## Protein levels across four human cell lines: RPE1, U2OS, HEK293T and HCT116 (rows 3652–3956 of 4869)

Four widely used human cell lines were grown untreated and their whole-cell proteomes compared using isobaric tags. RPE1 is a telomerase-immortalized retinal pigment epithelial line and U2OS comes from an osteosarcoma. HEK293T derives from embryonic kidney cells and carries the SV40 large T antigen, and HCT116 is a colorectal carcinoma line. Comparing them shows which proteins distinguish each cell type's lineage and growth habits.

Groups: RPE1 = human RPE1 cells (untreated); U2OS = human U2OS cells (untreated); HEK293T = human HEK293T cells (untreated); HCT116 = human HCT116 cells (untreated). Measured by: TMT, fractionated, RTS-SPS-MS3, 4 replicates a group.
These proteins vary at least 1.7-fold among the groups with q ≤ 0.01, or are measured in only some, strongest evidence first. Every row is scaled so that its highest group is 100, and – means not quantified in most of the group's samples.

| gene | protein | RPE1 | U2OS | HEK293T | HCT116 |
| --- | --- | --- | --- | --- | --- |
| PARP2 | Poly [ADP-ribose] polymerase 2 | 46 | 100 | 75 | 79 |
| KNOP1 | Lysine-rich nucleolar protein 1 | 46 | 56 | 100 | 56 |
| MLEC | Malectin | 96 | 100 | 52 | 79 |
| CDC37 | Hsp90 co-chaperone Cdc37 | 66 | 48 | 66 | 100 |
| AP3B2 | AP-3 complex subunit beta-2 | 100 | 53 | 80 | 100 |
| SLC23A2 | Solute carrier family 23 member 2 | 100 | 48 | 81 | 51 |
| PIP5K1C | Phosphatidylinositol 4-phosphate 5-kinase type-1 gamma | 88 | 80 | 100 | 48 |
| ATP1B3 | Sodium/potassium-transporting ATPase subunit beta-3 | 88 | 50 | 100 | 82 |
| CEP41 | Centrosomal protein of 41 kDa | 100 | 61 | 66 | 46 |
| PISD | Phosphatidylserine decarboxylase proenzyme, mitochondrial | 45 | 100 | 59 | 88 |
| AKAP17A | A-kinase anchor protein 17A | 61 | 52 | 100 | 80 |
| BCL9 | B-cell CLL/lymphoma 9 protein | 49 | 100 | 80 | 62 |
| PHACTR4 | Phosphatase and actin regulator 4 | 73 | 83 | 100 | 46 |
| ZZZ3 | ZZ-type zinc finger-containing protein 3 | 56 | 49 | 100 | 61 |
| GRB10 | Growth factor receptor-bound protein 10 | 100 | 85 | 74 | 46 |
| ACBD7 | Acyl-CoA-binding domain-containing protein 7 | 44 | 100 | 93 | 45 |
| CAPZA2 | F-actin-capping protein subunit alpha-2 | 100 | 72 | 48 | 72 |
| SPRYD7 | SPRY domain-containing protein 7 | 100 | 55 | 49 | 73 |
| SEPHS2 | Selenide, water dikinase 2 | 56 | 69 | 100 | 41 |
| PLEKHM1 | Pleckstrin homology domain-containing family M member 1 | 100 | 63 | 49 | 62 |
| LDB1 | LIM domain-binding protein 1 | 53 | 100 | 92 | 63 |
| PRMT1 | Protein arginine N-methyltransferase 1 | 55 | 76 | 64 | 100 |
| PUM1 | Pumilio homolog 1 | 68 | 55 | 100 | 81 |
| COMMD9 | COMM domain-containing protein 9 | 85 | 100 | 81 | 47 |
| DNAJB11 | DnaJ homolog subfamily B member 11 | 82 | 100 | 50 | 97 |
| VAMP2 | Vesicle-associated membrane protein 2 | 100 | 49 | 88 | 60 |
| CSNK1E | Casein kinase I isoform epsilon | 50 | 63 | 100 | 74 |
| AFTPH | Aftiphilin | 54 | 100 | 52 | 74 |
| PRP4K | Serine/threonine-protein kinase PRP4 homolog | 70 | 54 | 100 | 95 |
| UNG | Uracil-DNA glycosylase | 50 | 59 | 85 | 100 |
| APIP | Methylthioribulose-1-phosphate dehydratase | 52 | 75 | 100 | 94 |
| KIF16B | Kinesin-like protein KIF16B | 96 | 99 | 100 | 52 |
| CLSTN1 | Calsyntenin-1 | 100 | 73 | 49 | 57 |
| TTC12 | Tetratricopeptide repeat protein 12 | 75 | 52 | 100 | 71 |
| RRP8 | Ribosomal RNA-processing protein 8 | 60 | 88 | 100 | 49 |
| CAPZA1 | F-actin-capping protein subunit alpha-1 | 83 | 100 | 49 | 60 |
| TMEM237 | Transmembrane protein 237 | 100 | 78 | 55 | 54 |
| DEK | Protein DEK | 78 | 55 | 100 | 56 |
| SOS2 | Son of sevenless homolog 2 | 97 | 100 | 72 | 46 |
| AGFG2 | Arf-GAP domain and FG repeat-containing protein 2 | 100 | 91 | 50 | 69 |
| RABEP1 | Rab GTPase-binding effector protein 1 | 88 | 51 | 100 | 75 |
| TRAPPC6B | Trafficking protein particle complex subunit 6B | 100 | 46 | 76 | 44 |
| SECISBP2L | Selenocysteine insertion sequence-binding protein 2-like | 100 | 61 | 45 | 62 |
| SNAP23 | Synaptosomal-associated protein 23 | 71 | 100 | 79 | 55 |
| UCK1 | Uridine-cytidine kinase 1 | 53 | 61 | 100 | 47 |
| RAB3GAP2 | Rab3 GTPase-activating protein non-catalytic subunit | 100 | 64 | 90 | 56 |
| MBD2 | Methyl-CpG-binding domain protein 2 | 100 | 89 | 48 | 88 |
| C7orf25 | UPF0415 protein C7orf25 | 69 | 100 | 67 | 48 |
| CFAP97 | Cilia- and flagella-associated protein 97 | 100 | 43 | 54 | 87 |
| TBC1D22B | TBC1 domain family member 22B | 58 | 100 | 71 | 49 |
| PEX1 | Peroxisomal ATPase PEX1 | 85 | 56 | 100 | 66 |
| CHTF18 | Chromosome transmission fidelity protein 18 homolog | 53 | 70 | 67 | 100 |
| SNRNP200 | U5 small nuclear ribonucleoprotein 200 kDa helicase | 56 | 69 | 100 | 94 |
| STX2 | Syntaxin-2 | 100 | 52 | 56 | 51 |
| APEH | Acylamino-acid-releasing enzyme | 75 | 100 | 56 | 98 |
| INPP5A | Inositol polyphosphate-5-phosphatase A | 100 | 63 | 75 | 51 |
| CCT4 | T-complex protein 1 subunit delta | 51 | 74 | 90 | 100 |
| SARS2 | Serine--tRNA ligase, mitochondrial | 56 | 90 | 63 | 100 |
| MAPK7 | Mitogen-activated protein kinase 7 | 85 | 90 | 100 | 48 |
| DCAF8 | DDB1- and CUL4-associated factor 8 | 96 | 53 | 88 | 100 |
| EIF2B4 | Translation initiation factor eIF2B subunit delta | 54 | 100 | 59 | 58 |
| APOOL | MICOS complex subunit MIC27 | 56 | 100 | 72 | 49 |
| ARHGAP21 | Rho GTPase-activating protein 21 | 100 | 94 | 64 | 53 |
| TIMM29 | Mitochondrial import inner membrane translocase subunit Tim29 | 62 | 64 | 100 | 51 |
| CDC6 | Cell division control protein 6 homolog | 41 | 60 | 91 | 100 |
| ANKIB1 | Ankyrin repeat and IBR domain-containing protein 1 | 100 | 100 | 56 | 53 |
| DONSON | Protein downstream neighbor of Son | 47 | 59 | 100 | 57 |
| GTPBP2 | GTP-binding protein 2 | 96 | 99 | 100 | 56 |
| SAMHD1 | Deoxynucleoside triphosphate triphosphohydrolase SAMHD1 | 48 | 53 | 100 | 48 |
| SNRPB2 | U2 small nuclear ribonucleoprotein B'' | 54 | 64 | 100 | 94 |
| RAD54L | DNA repair and recombination protein RAD54-like | 43 | 66 | 100 | 51 |
| ALDH6A1 | Methylmalonate-semialdehyde/malonate-semialdehyde dehydrogenase [acylating], mitochondrial | 48 | 91 | 100 | 47 |
| HSPA4 | Heat shock 70 kDa protein 4 | 55 | 100 | 80 | 82 |
| ZMIZ2 | Zinc finger MIZ domain-containing protein 2 | 52 | 84 | 94 | 100 |
| ZKSCAN1 | Zinc finger protein with KRAB and SCAN domains 1 | 57 | 50 | 61 | 100 |
| YY1 | Transcriptional repressor protein YY1 | 53 | 62 | 81 | 100 |
| RNF6 | E3 ubiquitin-protein ligase RNF6 | 56 | 40 | 43 | 100 |
| TFB1M | Dimethyladenosine transferase 1, mitochondrial | 52 | 69 | 76 | 100 |
| CCAR2 | Cell cycle and apoptosis regulator protein 2 | 71 | 71 | 55 | 100 |
| TBC1D7 | TBC1 domain family member 7 | 64 | 59 | 100 | 41 |
| CCDC137 | Coiled-coil domain-containing protein 137 | 37 | 60 | 56 | 100 |
| HAUS2 | HAUS augmin-like complex subunit 2 | 54 | 47 | 100 | 80 |
| NOC2L | Nucleolar complex protein 2 homolog | 52 | 69 | 87 | 100 |
| PINX1 | PIN2/TERF1-interacting telomerase inhibitor 1 | 44 | 66 | 72 | 100 |
| HDLBP | High density lipoprotein binding protein (Vigilin), isoform CRA_a | 100 | 58 | 58 | 57 |
| OFD1 | Centriole and centriolar satellite protein OFD1 | 99 | 56 | 100 | 74 |
| NCAPG2 | Condensin-2 complex subunit G2 | 70 | 51 | 100 | 61 |
| WDR5 | WD repeat-containing protein 5 | 55 | 92 | 74 | 100 |
| DHX16 | Pre-mRNA-splicing factor ATP-dependent RNA helicase DHX16 | 57 | 72 | 97 | 100 |
| ING5 | Inhibitor of growth protein 5 | 50 | 100 | 88 | 96 |
| SBF1 | Myotubularin-related protein 5 | 79 | 100 | 73 | 55 |
| PDXK | Pyridoxal kinase | 69 | 100 | 52 | 60 |
| SACM1L | Phosphatidylinositol-3-phosphatase SAC1 | 93 | 67 | 100 | 57 |
| MTO1 | 5-taurinomethyluridine-[tRNA] synthase subunit MTO1, mitochondrial | 48 | 61 | 76 | 100 |
| DMAC1 | Distal membrane-arm assembly complex protein 1 | 89 | 50 | 100 | 64 |
| TMEM59 | Transmembrane protein 59 | 100 | 57 | 63 | 45 |
| EPC1 | Enhancer of polycomb homolog 1 | 61 | 100 | 49 | 61 |
| PIP5K1A | Phosphatidylinositol 4-phosphate 5-kinase type-1 alpha | 77 | 88 | 100 | 52 |
| CKAP2L | Cytoskeleton-associated protein 2-like | 92 | 100 | 58 | 52 |
| TMPO | Lamina-associated polypeptide 2, isoform alpha | 84 | 49 | 66 | 100 |
| ARL1 | ADP-ribosylation factor-like protein 1 | 100 | 53 | 74 | 78 |
| RUVBL2 | RuvB-like 2 | 57 | 58 | 84 | 100 |
| METTL2B | tRNA N(3)-cytidine methyltransferase METTL2B | 49 | 78 | 100 | 72 |
| MAN1A1 | Mannosyl-oligosaccharide 1,2-alpha-mannosidase IA | 49 | 60 | 73 | 100 |
| NDUFA2 | NADH dehydrogenase [ubiquinone] 1 alpha subcomplex subunit 2 | 100 | 84 | 24 | 37 |
| LRCH1 | Leucine-rich repeat and calponin homology domain-containing protein 1 | 96 | 63 | 48 | 100 |
| DCAF6 | DDB1- and CUL4-associated factor 6 | 68 | 100 | 64 | 55 |
| SNX18 | Sorting nexin-18 | 100 | 89 | 49 | 55 |
| VPS35L | VPS35 endosomal protein-sorting factor-like | 100 | 56 | 69 | 55 |
| MASTL | Serine/threonine-protein kinase greatwall | 64 | 100 | 65 | 47 |
| MFN1 | Mitofusin-1 | 100 | 99 | 59 | 55 |
| NUBPL | Iron-sulfur cluster transfer protein NUBPL | 53 | 51 | 100 | 66 |
| FAM83D | Protein FAM83D | 64 | 81 | 47 | 100 |
| FECH | Ferrochelatase, mitochondrial | 71 | 51 | 86 | 100 |
| ARHGAP19 | Rho GTPase-activating protein 19 | 79 | 42 | 100 | 71 |
| NECAP2 | Adaptin ear-binding coat-associated protein 2 | 100 | 51 | 60 | 46 |
| MAP3K4 | Mitogen-activated protein kinase kinase kinase 4 | 80 | 100 | 82 | 55 |
| CCDC93 | Coiled-coil domain-containing protein 93 | 93 | 100 | 73 | 55 |
| MTHFD1L | Monofunctional C1-tetrahydrofolate synthase, mitochondrial | 54 | 94 | 78 | 100 |
| ECH1 | Delta(3,5)-Delta(2,4)-dienoyl-CoA isomerase, mitochondrial | 53 | 100 | 79 | 69 |
| TYW3 | tRNA wybutosine-synthesizing protein 3 homolog | 39 | 100 | 67 | 81 |
| TMLHE | Trimethyllysine dioxygenase, mitochondrial | 52 | 78 | 100 | 49 |
| NSMAF | Protein FAN | 100 | 92 | 55 | 92 |
| EXOC8 | Exocyst complex component 8 | 100 | 72 | 92 | 56 |
| FBXL20 | F-box and leucine-rich repeat protein 20, isoform CRA_a | 100 | 63 | 92 | 47 |
| HSD17B12 | Very-long-chain 3-oxoacyl-CoA reductase | 100 | 53 | 99 | 93 |
| NUDT16L1 | Tudor-interacting repair regulator protein | 47 | 66 | 100 | 69 |
| ST13 | Hsc70-interacting protein | 50 | 78 | 100 | 92 |
| ECSIT | Evolutionarily conserved signaling intermediate in Toll pathway, mitochondrial | 63 | 51 | 100 | 71 |
| PHLPP1 | PH domain leucine-rich repeat-containing protein phosphatase 1 | 100 | 49 | 69 | 61 |
| PPIB | Peptidyl-prolyl cis-trans isomerase B | 81 | 100 | 51 | 67 |
| SMARCA5 | SWI/SNF-related matrix-associated actin-dependent regulator of chromatin subfamily A member 5 | 54 | 69 | 95 | 100 |
| SUPT16H | FACT complex subunit SPT16 | 56 | 66 | 90 | 100 |
| PDZD11 | PDZ domain-containing protein 11 | 90 | 100 | 75 | 45 |
| DTWD1 | tRNA-uridine aminocarboxypropyltransferase 1 | 64 | 62 | 37 | 100 |
| SELENOT | Thioredoxin reductase-like selenoprotein T | 100 | 45 | 47 | 66 |
| HIBADH | 3-hydroxyisobutyrate dehydrogenase, mitochondrial | 100 | 83 | 72 | 50 |
| CHUK | Inhibitor of nuclear factor kappa-B kinase subunit alpha | 58 | 48 | 69 | 100 |
| SLC25A32 | Solute carrier family 25 member 32 | 48 | 61 | 58 | 100 |
| EXTL3 | Exostosin-like 3 | 68 | 100 | 51 | 81 |
| TSR3 | 18S rRNA aminocarboxypropyltransferase | 78 | 51 | 100 | 98 |
| CBX3 | Chromobox protein homolog 3 | 51 | 69 | 74 | 100 |
| CIC | Protein capicua homolog | 100 | 92 | 49 | 50 |
| RARS2 | Probable arginine--tRNA ligase, mitochondrial | 94 | 54 | 100 | 88 |
| HSPA14 | Heat shock 70 kDa protein 14 | 56 | 75 | 100 | 82 |
| PTEN | Phosphatidylinositol 3,4,5-trisphosphate 3-phosphatase and dual-specificity protein phosphatase PTEN | 100 | 57 | 49 | 71 |
| SECISBP2 | Selenocysteine insertion sequence-binding protein 2 | 56 | 51 | 100 | 67 |
| BRMS1L | Breast cancer metastasis-suppressor 1-like protein | 59 | 88 | 100 | 45 |
| RLF | Zinc finger protein Rlf | 47 | 100 | 80 | 100 |
| AMDHD2 | N-acetylglucosamine-6-phosphate deacetylase | 100 | 77 | 34 | 60 |
| NFRKB | Nuclear factor related to kappa-B-binding protein | 55 | 56 | 100 | 68 |
| ACOT7 | Cytosolic acyl coenzyme A thioester hydrolase | 76 | 57 | 57 | 100 |
| REST | RE1-silencing transcription factor | 72 | 100 | 53 | 70 |
| RYBP | RING1 and YY1-binding protein | 55 | 100 | 67 | 50 |
| CUEDC2 | CUE domain-containing protein 2 | 100 | 54 | 79 | 99 |
| GRPEL2 | GrpE protein homolog 2, mitochondrial | 35 | 66 | 67 | 100 |
| LATS1 | Serine/threonine-protein kinase LATS1 | 66 | 56 | 100 | 50 |
| PHGDH | D-3-phosphoglycerate dehydrogenase | 58 | 81 | 100 | 50 |
| TTPAL | Alpha-tocopherol transfer protein-like | 76 | 100 | 52 | 54 |
| CDC40 | Pre-mRNA-processing factor 17 | 55 | 52 | 95 | 100 |
| AVL9 | Late secretory pathway protein AVL9 homolog | 54 | 59 | 50 | 100 |
| POLE2 | DNA polymerase epsilon subunit 2 | 48 | 76 | 92 | 100 |
| GNL1 | Guanine nucleotide-binding protein-like 1 | 54 | 100 | 53 | 85 |
| ABCB10 | ATP-binding cassette sub-family B member 10, mitochondrial | 64 | 55 | 100 | 94 |
| RHBDF2 | Inactive rhomboid protein 2 | 43 | 91 | 45 | 100 |
| RBM8A | RNA-binding protein 8A | 54 | 88 | 100 | 87 |
| BCCIP | BRCA2 and CDKN1A-interacting protein | 56 | 62 | 66 | 100 |
| SETD7 | Histone-lysine N-methyltransferase SETD7 | 100 | 58 | 48 | 98 |
| ZNF92 | Zinc finger protein 92 | 51 | 36 | 80 | 100 |
| KARS1 | Lysine--tRNA ligase | 56 | 100 | 61 | 86 |
| CTNND1 | Catenin delta-1 | 100 | 70 | 57 | 100 |
| SRRM2 | Serine/arginine repetitive matrix protein 2 | 70 | 56 | 97 | 100 |
| NOC4L | Nucleolar complex protein 4 homolog | 55 | 62 | 100 | 95 |
| RSPRY1 | RING finger and SPRY domain-containing protein 1 | 86 | 100 | 69 | 51 |
| YIF1B | Protein YIF1B | 100 | 55 | 43 | 48 |
| USP14 | Ubiquitin carboxyl-terminal hydrolase 14 | 100 | 82 | 55 | 67 |
| DDRGK1 | DDRGK domain-containing protein 1 | 100 | 52 | 79 | 72 |
| SUV39H2 | Histone-lysine N-methyltransferase SUV39H2 | 47 | 100 | 72 | 70 |
| PANK4 | 4'-phosphopantetheine phosphatase | 80 | 55 | 100 | 87 |
| ZMYM3 | Zinc finger MYM-type protein 3 | 50 | 100 | 64 | 61 |
| COQ3 | Ubiquinone biosynthesis O-methyltransferase, mitochondrial | 43 | 100 | 100 | 85 |
| YEATS4 | YEATS domain-containing protein 4 | 59 | 47 | 100 | 63 |
| PYGO2 | Pygopus homolog 2 | 57 | 100 | 35 | 69 |
| HRAS | GTPase HRas | 100 | 51 | 52 | 77 |
| NRBP1 | Nuclear receptor-binding protein | 93 | 100 | 57 | 63 |
| ZNF326 | DBIRD complex subunit ZNF326 | 51 | 87 | 100 | 58 |
| R3HCC1 | R3H and coiled-coil domain-containing protein 1 | 72 | 47 | 84 | 100 |
| CHCHD6 | MICOS complex subunit MIC25 | 43 | 100 | 71 | 85 |
| HINT1 | Adenosine 5'-monophosphoramidase HINT1 | 100 | 68 | 33 | 45 |
| RPF2 | Ribosome production factor 2 homolog | 45 | 56 | 77 | 100 |
| GM2A | Ganglioside GM2 activator | 49 | 68 | 100 | 83 |
| NOP14 | Nucleolar protein 14 | 54 | 62 | 100 | 94 |
| C2orf69 | Mitochondrial protein C2orf69 | 55 | 100 | 52 | 98 |
| SENP3 | Sentrin-specific protease 3 | 70 | 56 | 100 | 75 |
| EPN1 | Epsin-1 | 100 | 52 | 60 | 52 |
| MAP3K2 | Mitogen-activated protein kinase kinase kinase 2 | 55 | 100 | 44 | 39 |
| RPP38 | Ribonuclease P protein subunit p38 | 56 | 100 | 88 | 95 |
| RMND5A | E3 ubiquitin-protein transferase RMND5A | 53 | 59 | 100 | 80 |
| OVCA2 | Esterase OVCA2 | 100 | 47 | 91 | 70 |
| CTR9 | RNA polymerase-associated protein CTR9 homolog | 52 | 49 | 71 | 100 |
| EXOG | Nuclease EXOG, mitochondrial | 100 | 56 | 47 | 55 |
| VPS53 | Vacuolar protein sorting-associated protein 53 homolog | 87 | 56 | 100 | 64 |
| FAM98B | Protein FAM98B | 47 | 100 | 81 | 65 |
| KIF3B | Kinesin-like protein KIF3B | 65 | 100 | 56 | 68 |
| DDX31 | ATP-dependent DNA helicase DDX31 | 49 | 62 | 61 | 100 |
| SIRT6 | NAD-dependent protein deacylase sirtuin-6 | 55 | 64 | 61 | 100 |
| SEC61A1 | Protein transport protein Sec61 subunit alpha isoform 1 | 100 | 73 | 51 | 58 |
| NCSTN | Nicastrin | 100 | 77 | 70 | 53 |
| SAP30BP | SAP30-binding protein | 52 | 64 | 63 | 100 |
| NHSL1 | NHS-like protein 1 | 59 | 52 | 51 | 100 |
| ARMCX5 | Armadillo repeat-containing X-linked protein 5 | 45 | 52 | 100 | 72 |
| VPS28 | Vacuolar protein sorting-associated protein 28 homolog | 100 | 82 | 54 | 87 |
| EMC7 | Endoplasmic reticulum membrane protein complex subunit 7 | 77 | 100 | 89 | 52 |
| KRIT1 | Krev interaction trapped protein 1 | 95 | 100 | 58 | 52 |
| ANKRD40 | Ankyrin repeat domain-containing protein 40 | 55 | 52 | 53 | 100 |
| TPRN | Taperin | 100 | 53 | 40 | 70 |
| TARS1 | Threonine--tRNA ligase 1, cytoplasmic | 56 | 100 | 64 | 81 |
| SCP2 | Sterol carrier protein 2 | 100 | 49 | 53 | 46 |
| GTF2F2 | General transcription factor IIF subunit 2 | 72 | 49 | 57 | 100 |
| PTCD3 | Small ribosomal subunit protein mS39 | 56 | 69 | 100 | 99 |
| TMEM222 | Transmembrane protein 222 | 100 | 73 | 53 | 56 |
| RETREG2 | Reticulophagy regulator 2 | 100 | 65 | 50 | 50 |
| ASPSCR1 | Tether containing UBX domain for GLUT4 | 58 | 100 | 51 | 59 |
| STX5 | Syntaxin-5 | 100 | 85 | 83 | 57 |
| MTRR | Methionine synthase reductase | 74 | 100 | 88 | 52 |
| PNPLA8 | Calcium-independent phospholipase A2-gamma | 91 | 100 | 74 | 51 |
| TAF1 | Transcription initiation factor TFIID subunit 1 | 54 | 76 | 73 | 100 |
| CLP1 | Polyribonucleotide 5'-hydroxyl-kinase Clp1 | 41 | 57 | 81 | 100 |
| LSM6 | U6 snRNA-associated Sm-like protein LSm6 | 47 | 45 | 81 | 100 |
| KANSL2 | KAT8 regulatory NSL complex subunit 2 | 51 | 80 | 64 | 100 |
| ZNF268 | Zinc finger protein 268 | 48 | 45 | 100 | 64 |
| MAPKAPK3 | MAP kinase-activated protein kinase 3 | 54 | 100 | 66 | 93 |
| ZNF121 | Zinc finger protein 121 | 48 | 46 | 83 | 100 |
| GNB1L | Guanine nucleotide-binding protein subunit beta-like protein 1 | 70 | 76 | 100 | 41 |
| TBC1D22A | TBC1 domain family member 22A | 72 | 100 | 53 | 77 |
| SYTL4 | Synaptotagmin-like protein 4 | 75 | 100 | 47 | 56 |
| FBXL12 | F-box/LRR-repeat protein 12 | 46 | 58 | 83 | 100 |
| NUP205 | Nuclear pore complex protein Nup205 | 65 | 57 | 100 | 71 |
| VPS11 | Vacuolar protein sorting-associated protein 11 homolog | 100 | 55 | 81 | 73 |
| XPOT | Exportin-T | 93 | 82 | 100 | 56 |
| C9orf78 | Splicing factor C9orf78 | 56 | 91 | 95 | 100 |
| TFB2M | Dimethyladenosine transferase 2, mitochondrial | 57 | 79 | 67 | 100 |
| TXN | Thioredoxin | 100 | 41 | 58 | 63 |
| ZNF512B | Zinc finger protein 512B | 100 | 39 | 96 | 44 |
| ACOX1 | Peroxisomal acyl-coenzyme A oxidase 1 | 86 | 100 | 56 | 83 |
| SHARPIN | Sharpin | 100 | 75 | 47 | 55 |
| ILKAP | Integrin-linked kinase-associated serine/threonine phosphatase 2C | 56 | 73 | 78 | 100 |
| ARF6 | ADP-ribosylation factor 6 | 100 | 94 | 53 | 100 |
| CROCC | Rootletin | 73 | 63 | 48 | 100 |
| LRCH4 | Leucine-rich repeat and calponin homology domain-containing protein 4 | 78 | 100 | 51 | 48 |
| FLAD1 | FAD synthase | 54 | 67 | 100 | 88 |
| PRKRA | Interferon-inducible double-stranded RNA-dependent protein kinase activator A | 71 | 100 | 51 | 59 |
| SENP2 | Sentrin-specific protease 2 | 47 | 60 | 100 | 75 |
| DNAJB12 | DnaJ homolog subfamily B member 12 | 100 | 99 | 57 | 75 |
| CYB5R4 | Cytochrome b5 reductase 4 | 51 | 59 | 100 | 84 |
| SNRK | SNF-related serine/threonine-protein kinase | 49 | 52 | 100 | 72 |
| CERS2 | Ceramide synthase 2 | 100 | 52 | 59 | 77 |
| HMG20A | High mobility group protein 20A | 64 | 93 | 100 | 50 |
| TEAD1 | Transcriptional enhancer factor TEF-1 | 100 | 92 | 48 | 100 |
| YARS2 | Tyrosine--tRNA ligase, mitochondrial | 55 | 96 | 95 | 100 |
| NSDHL | Sterol-4-alpha-carboxylate 3-dehydrogenase, decarboxylating | 67 | 96 | 100 | 54 |
| CEP250 | Centrosome-associated protein CEP250 | 100 | 90 | 84 | 53 |
| ARHGEF2 | Rho guanine nucleotide exchange factor 2 | 100 | 90 | 58 | 56 |
| METAP1 | Methionine aminopeptidase 1 | 82 | 100 | 37 | 74 |
| TPP2 | Tripeptidyl-peptidase 2 | 100 | 66 | 63 | 57 |
| MRTO4 | mRNA turnover protein 4 homolog | 55 | 74 | 75 | 100 |
| POGLUT3 | Protein O-glucosyltransferase 3 | 100 | 55 | 81 | 54 |
| PGM1 | Phosphoglucomutase-1 | 74 | 63 | 100 | 56 |
| PLEKHA1 | Pleckstrin homology domain-containing family A member 1 | 64 | 49 | 69 | 100 |
| CRYBG3 | Very large A-kinase anchor protein | 99 | 100 | 81 | 55 |
| TNIK | TRAF2 and NCK-interacting protein kinase | 86 | 58 | 98 | 100 |
| PHB2 | Prohibitin-2 | 59 | 51 | 70 | 100 |
| BRAT1 | Integrator complex assembly factor BRAT1 | 42 | 100 | 59 | 85 |
| DESI2 | Deubiquitinase DESI2 | 59 | 44 | 100 | 51 |
| ACTR10 | Actin-related protein 10 | 100 | 80 | 77 | 56 |
| NAXE | NAD(P)H-hydrate epimerase | 55 | 71 | 100 | 80 |
| INPP4A | Inositol polyphosphate-4-phosphatase type I A | 57 | 88 | 100 | 57 |
| PHC2 | Polyhomeotic-like protein 2 | 73 | 51 | 88 | 100 |
| USP7 | Ubiquitin carboxyl-terminal hydrolase 7 | 57 | 77 | 71 | 100 |
| PNPLA2 | Patatin-like phospholipase domain-containing protein 2 | 72 | 58 | 53 | 100 |
| PHC3 | Polyhomeotic-like protein 3 | 78 | 52 | 54 | 100 |
| CMPK1 | UMP-CMP kinase | 100 | 64 | 46 | 50 |
| MYO6 | Unconventional myosin-VI | 78 | 58 | 62 | 100 |
| OSBPL11 | Oxysterol-binding protein-related protein 11 | 59 | 55 | 100 | 59 |
| SIN3A | Paired amphipathic helix protein Sin3a | 56 | 100 | 95 | 88 |
| AP5Z1 | AP-5 complex subunit zeta-1 | 87 | 100 | 64 | 50 |
| AASDHPPT | L-aminoadipate-semialdehyde dehydrogenase-phosphopantetheinyl transferase | 47 | 47 | 100 | 35 |
| SLC25A26 | Mitochondrial S-adenosylmethionine carrier protein | 48 | 46 | 100 | 55 |
| HM13 | Signal peptide peptidase | 64 | 100 | 48 | 57 |
| NEMP1 | Nuclear envelope integral membrane protein 1 | 87 | 100 | 88 | 41 |
| SYNCRIP | Heterogeneous nuclear ribonucleoprotein Q | 84 | 52 | 61 | 100 |
| MIS18BP1 | Mis18-binding protein 1 | 51 | 100 | 56 | 57 |
| BCLAF1 | Bcl-2-associated transcription factor 1 | 54 | 59 | 100 | 78 |
| RIOK2 | Serine/threonine-protein kinase RIO2 | 75 | 56 | 90 | 100 |
| BRIX1 | Ribosome biogenesis protein BRX1 homolog | 47 | 70 | 68 | 100 |
| COG2 | Conserved oligomeric Golgi complex subunit 2 | 74 | 56 | 92 | 100 |
| TLK2 | Serine/threonine-protein kinase tousled-like 2 | 52 | 95 | 100 | 96 |
| TDP1 | Tyrosyl-DNA phosphodiesterase 1 | 95 | 52 | 100 | 72 |
| SLC12A2 | Solute carrier family 12 member 2 | 53 | 100 | 77 | 95 |
| SMYD2 | N-lysine methyltransferase SMYD2 | 58 | 100 | 70 | 55 |
| DHX34 | Probable ATP-dependent RNA helicase DHX34 | 52 | 76 | 100 | 98 |
| POGZ | Pogo transposable element with ZNF domain | 57 | 100 | 83 | 71 |
| PRDM15 | PR domain zinc finger protein 15 | 67 | 51 | 100 | 91 |
| REL | Proto-oncogene c-Rel | 47 | 81 | 100 | 61 |
| USP5 | Ubiquitin carboxyl-terminal hydrolase 5 | 89 | 100 | 55 | 85 |